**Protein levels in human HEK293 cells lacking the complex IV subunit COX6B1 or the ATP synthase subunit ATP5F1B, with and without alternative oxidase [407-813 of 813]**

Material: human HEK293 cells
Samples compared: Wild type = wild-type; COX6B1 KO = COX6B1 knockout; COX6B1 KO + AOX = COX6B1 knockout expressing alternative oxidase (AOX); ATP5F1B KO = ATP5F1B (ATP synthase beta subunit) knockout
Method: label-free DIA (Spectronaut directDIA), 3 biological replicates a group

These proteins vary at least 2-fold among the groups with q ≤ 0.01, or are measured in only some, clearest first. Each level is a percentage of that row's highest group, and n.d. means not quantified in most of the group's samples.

gene_name,Wild type,COX6B1 KO,COX6B1 KO + AOX,ATP5F1B KO
MRPL16,100,46,66,42
PLOD3,48,76,74,100
ITPA,100,56,47,75
NOP53,100,48,40,54
ITM2B,78,33,100,54
CAP2,47,89,100,90
FASTKD2,100,42,53,77
UNG,100,55,63,45
CALHM5,n.d.,30,35,100
ISYNA1,53,85,100,45
SLC25A24,45,58,73,100
CAV1,44,70,100,75
CIT,46,72,82,100
CYBRD1,37,82,100,98
MRPL40,100,47,58,44
RPUSD3,100,38,42,37
SLC38A10,45,53,70,100
MRPL4,100,44,64,47
MRPS11,100,42,52,43
MAPRE3,50,79,100,100
SARS2,100,47,47,66
PAPSS2,46,97,100,73
NTHL1,100,51,53,32
NDUFB3,100,45,78,46
MRPL47,100,49,60,46
HLA-B,53,46,96,100
SCRN1,48,85,100,79
CKB,100,81,97,46
HSD17B8,100,67,84,37
STBD1,43,90,100,93
IRS4,100,59,90,26
MRPL38,100,46,60,43
MRPS30,100,47,63,44
PALD1,100,91,83,43
WBP2,49,74,100,60
CTH,39,100,65,62
H6PD,43,85,88,100
SAT2,61,71,100,43
C1QBP,100,59,42,66
RINL,n.d.,40,59,100
EFNB2,68,36,42,100
TRMT61A,100,53,42,85
COL6A2,34,37,100,82
POLR3K,100,33,41,61
NOB1,100,49,49,48
NDUFA3,100,40,67,43
CD320,100,42,89,49
GRPEL1,100,62,47,65
ACTN4,48,63,57,100
SIAE,29,42,39,100
NDUFB10,100,50,84,45
LRFN1,100,46,41,76
GALNT6,n.d.,35,55,100
CASP8,40,78,95,100
NFS1,100,44,46,51
PDSS1,98,100,37,96
MT-CO1,100,n.d.,44,n.d.
TXNDC16,100,n.d.,56,36
SLC4A7,100,76,72,40
PLD3,68,45,94,100
SQOR,45,67,100,80
MYADM,44,45,51,100
UACA,47,46,56,100
CLU,33,67,88,100
LAMB3,n.d.,n.d.,27,100
H1-6,100,52,82,30
MRPL57,100,46,70,42
STX3,47,86,100,85
MRPS16,100,48,57,58
TMEM43,73,57,47,100
IFI30,40,66,100,93
MRPS21,100,42,63,49
MRPS28,100,48,60,47
RRAS,43,74,84,100
ITPK1,100,34,41,38
MRPS9,100,44,56,49
FAHD1,100,45,47,58
CDH2,100,43,54,83
NFKB2,44,96,100,99
COX7A2L,100,55,47,71
LDLR,100,51,86,38
TTC39A,39,96,100,81
MYO1D,82,45,60,100
DCTPP1,100,56,49,44
ECSIT,100,48,54,60
P3H2,40,47,58,100
TUFM,100,49,47,52
CDC42EP1,51,83,46,100
NDUFAF7,100,63,69,43
COA6,100,43,72,75
HSPA2,45,86,95,100
CRNKL1,100,52,47,67
TMX4,100,45,49,83
APLP2,93,38,100,63
SLC7A2,100,39,66,54
GANAB,49,61,59,100
RNF168,100,44,43,33
ARG2,42,88,65,100
GBE1,41,71,100,83
L3HYPDH,100,37,48,42
SCO2,100,49,52,51
NTN1,100,34,65,71
TMX3,71,50,49,100
PSMF1,100,49,53,81
MAL2,n.d.,42,n.d.,100
HEXA,48,68,80,100
TPST1,40,74,95,100
PLOD2,46,49,51,100
TIMM8B,100,44,63,54
MRPL48,100,47,53,43
CALCOCO2,100,40,94,71
SLC17A5,49,91,90,100
TWNK,100,58,35,84
MRPL50,100,52,63,49
CYCS,49,100,79,58
LGMN,100,74,47,88
MRPL43,100,46,60,49
LPP,45,90,95,100
DDX49,100,73,49,65
COL12A1,35,57,57,100
IQGAP3,47,94,100,56
CTBS,38,74,68,100
HOMER3,42,100,100,88
LMCD1,44,56,59,100
ITGA5,46,82,86,100
LMNA,45,100,96,96
CCN1,n.d.,93,45,100
ERAP1,67,40,77,100
CDS2,100,51,49,84
MRPS14,100,46,66,46
CDK5RAP1,100,39,38,49
CCDC86,100,71,44,51
LCP1,49,74,83,100
SHROOM2,41,42,41,100
MRPL37,100,49,71,46
HMOX2,100,52,47,52
INA,43,81,79,100
PLPP3,100,37,54,29
MRPS35,100,43,56,50
NSDHL,100,48,55,53
PAXX,49,100,97,79
DONSON,45,100,90,73
MRPS18C,100,43,53,40
MCAT,100,50,48,54
GNE,48,92,100,66
GABARAPL2,100,47,77,42
ASL,43,100,97,85
NHLRC3,45,63,75,100
HYI,45,86,100,77
ARSA,46,62,75,100
CROT,43,100,84,94
MRPL44,100,48,63,51
KIF13B,43,66,100,79
MRPL39,100,47,64,52
NDUFB2,100,n.d.,68,36
CORO1A,43,82,100,87
MLYCD,100,44,46,65
POLR3D,100,49,50,62
MANSC1,n.d.,33,100,79
HACL1,84,62,47,100
DAP3,100,42,62,49
CADM4,96,42,51,100
HMGA1,100,63,43,49
ALDH2,50,100,97,85
PLXNA3,52,39,86,100
CEP44,45,89,84,100
STAT2,43,57,100,54
TJP2,47,56,59,100
CLDN1,45,67,61,100
SIPA1L3,76,52,47,100
PURB,49,100,86,97
RDH13,100,50,49,71
RRS1,100,67,48,64
SDC2,100,37,56,38
QDPR,86,49,49,100
AHCY,100,68,65,50
NUDT8,100,52,41,53
WDR6,100,44,53,45
UPP1,n.d.,46,46,100
METTL15,100,47,56,67
H1-0,42,78,100,71
TOMM22,100,63,49,80
SLC39A7,37,77,100,87
DSTN,92,51,47,100
DSP,61,59,48,100
HOXB9,100,48,40,44
PCK2,42,60,42,100
ANXA6,48,100,95,63
MICAL2,35,n.d.,n.d.,100
ALDH1B1,100,57,45,77
ZNF711,100,35,53,39
ANKMY2,43,87,100,51
TACC2,43,57,57,100
DOCK6,48,79,63,100
FOXA1,100,46,32,68
NMNAT1,47,75,58,100
PCYT2,73,69,100,42
CAVIN1,40,46,74,100
SQLE,100,72,42,65
SMIM1,42,69,88,100
PTPN6,45,78,100,100
SLIT2,64,47,100,33
SLC26A11,41,87,96,100
COA4,100,43,39,61
TRPM4,n.d.,79,48,100
SMPDL3B,45,58,67,100
MRPL22,100,49,65,51
ABT1,100,61,46,68
HOXA5,65,100,76,43
DNM1,43,57,85,100
EFNB1,100,45,43,57
AP1G2,48,64,100,62
HSCB,100,70,49,52
GPC1,100,33,69,78
CSDC2,n.d.,36,51,100
MAPK13,47,65,100,n.d.
D2HGDH,100,66,100,46
MRPS33,100,45,59,46
TSTD1,49,55,75,100
FZD2,84,44,60,100
CCDC85C,100,68,58,49
EMC9,45,52,38,100
SLC27A3,49,90,100,54
SLC3A2,100,73,45,67
SIRPA,100,48,58,88
GNB1L,100,57,48,55
GPX1,46,100,94,92
TIMP1,47,54,100,68
TACC3,49,100,77,87
MAOA,100,60,73,37
MRPL9,100,49,64,50
ALDOC,100,56,68,31
COLEC12,62,60,100,42
THBS1,46,38,41,100
TOMM7,100,62,48,81
FAM83G,39,51,45,100
DCTD,48,100,87,74
GPATCH4,100,76,48,63
S100A12,34,85,100,99
NDUFA11,100,n.d.,79,45
POLR3F,100,44,45,80
EPHA7,100,45,87,77
MRPL42,100,47,59,50
MTERF4,100,n.d.,69,47
ACSF2,45,77,100,91
ADIPOR1,100,n.d.,41,n.d.
ECE1,89,49,77,100
RFTN1,100,44,50,54
PAM,56,47,100,63
MYBBP1A,100,67,49,84
MACROD1,100,58,50,69
SMPD1,45,70,100,93
RPUSD4,100,n.d.,n.d.,37
CNNM1,100,47,56,43
TFAP4,100,66,49,49
SCPEP1,74,67,49,100
METTL17,100,n.d.,41,n.d.
MGARP,45,93,100,98
TSPYL2,100,37,37,38
PXN,50,95,100,92
ZNF48,100,40,31,50
TRMU,100,53,56,45
HVCN1,n.d.,40,100,n.d.
MOCOS,41,n.d.,48,100
TXNDC15,100,39,70,77
CRELD1,53,46,55,100
MOSPD1,41,91,77,100
SEPTIN5,40,80,100,62
ALKBH1,100,41,48,65
PRR3,100,51,51,47
TUFT1,n.d.,50,37,100
CTU1,100,45,44,41
MEF2A,45,85,100,81
LGALS8,56,46,94,100
BCL11A,100,73,64,39
HJURP,50,100,78,90
CTSZ,50,86,100,91
ABCG2,48,100,88,65
GPC4,100,36,65,54
LYRM4,100,56,50,59
KSR1,47,43,47,100
MTG1,100,48,63,41
DMD,100,61,59,43
CPT1A,42,77,77,100
SIRT3,100,59,64,48
RAB27B,42,70,100,70
MLKL,100,39,n.d.,n.d.
GLDC,100,59,50,53
UQCC3,100,50,74,64
BAG3,48,73,74,100
FBXO28,100,40,55,63
CDK6,96,100,82,48
TAX1BP1,67,45,100,53
CKAP2L,48,100,78,95
KNOP1,100,64,46,50
COCH,100,46,54,76
ACAD10,92,75,100,44
LIMD2,46,57,100,73
CCDC138,59,94,100,32
LIMCH1,50,100,96,50
DMAC2L,67,48,44,100
NCBP2AS2,69,100,46,93
CPE,49,73,100,49
HMGCS1,100,56,86,45
SNX24,48,90,100,89
ANOS1,100,47,78,32
GUF1,100,42,72,45
NRSN2,100,n.d.,57,32
MAFK,42,94,55,100
TBCK,45,73,86,100
BTRC,100,42,n.d.,68
SLC12A2,100,47,58,63
MTO1,100,46,59,74
PCLAF,73,31,100,66
TERF2,100,71,61,49
RSL24D1,100,66,50,67
ABHD15,n.d.,43,63,100
SEPTIN3,50,97,100,84
ATF6B,56,37,66,100
SALL1,100,70,50,50
DXO,49,100,93,87
MMP15,100,37,43,45
DPY19L3,100,64,48,78
PANK2,100,47,50,67
CASP6,46,76,100,63
NRP2,100,43,50,67
MAFG,50,100,88,76
MRPS10,100,49,62,55
MRPL20,100,50,70,65
C4A,100,40,100,62
MRPL32,100,58,58,44
CARD19,n.d.,38,n.d.,100
ABCC1,100,55,49,75
IFNGR1,100,46,79,68
GNG5,37,33,100,41
C11orf54,62,100,95,48
SIX1,100,74,63,40
DHRS2,100,51,75,44
HGFAC,100,n.d.,33,n.d.
DNASE1L1,n.d.,50,61,100
RBFA,100,50,39,58
MCEE,100,49,49,49
IGFBP7,n.d.,53,100,54
ANKRD46,100,45,62,63
NRCAM,100,47,73,41
ZNF385A,50,70,100,74
PLD6,100,n.d.,n.d.,48
XPC,100,50,49,70
FAM193B,48,33,100,36
ENDOG,100,57,73,45
PHLDB3,100,43,50,90
DHCR24,48,86,95,100
PARP4,98,36,100,74
CYP2J2,n.d.,40,n.d.,100
PDP2,100,n.d.,47,91
TYW1,100,56,45,62
FAS,50,72,71,100
LETMD1,52,54,45,100
EFCAB14,100,49,71,67
RHBDD2,48,95,100,58
FREM2,100,45,94,49
ZNHIT1,100,47,47,58
ACYP2,49,68,100,86
TIMM10B,99,49,61,100
SHCBP1,49,100,98,94
RHOB,39,100,70,51
HMGN2,38,60,100,57
HOXC9,100,79,n.d.,48
DAPK1,100,n.d.,41,47
LAMA5,100,48,58,64
EOLA1/EOLA2,100,n.d.,n.d.,48
TFB2M,81,70,50,100
TDRD7,48,76,100,83
RBM3,100,47,76,71
LEPR,80,48,100,61
CA5B,70,88,100,40
HOXA13,100,46,n.d.,n.d.
DLX6,100,94,94,41
PRKAR1B,100,n.d.,46,73
GAS2L3,47,100,79,84
ARHGAP8,100,61,48,77
GINM1,71,43,100,72
TIMM17A,100,44,58,63
SLC25A16,45,89,100,81
HOXC13,100,56,49,48
SLC35F2,100,53,48,65
MTMR4,83,n.d.,100,47
STK17B,48,93,100,81
UBE2E3,45,100,75,72
SLCO4C1,50,n.d.,61,100
LRP4,92,47,73,100
SQSTM1,45,61,100,59
NEK3,46,64,100,80
SAYSD1,50,69,59,100
IFT20,89,49,100,91
EPS8L2,n.d.,n.d.,64,100
FBLIM1,n.d.,75,70,100
HLA-DRB1,n.d.,51,66,100
TVP23C/TVP23B,n.d.,n.d.,79,100
MT-ATP8,100,75,84,n.d.
MT-ATP6,100,n.d.,88,n.d.
UBTD1,100,n.d.,89,92
TAGLN,n.d.,n.d.,n.d.,100
OAS3,n.d.,n.d.,n.d.,100
BST2,n.d.,n.d.,100,n.d.
BCHE,n.d.,n.d.,n.d.,100
SYTL5,n.d.,n.d.,n.d.,100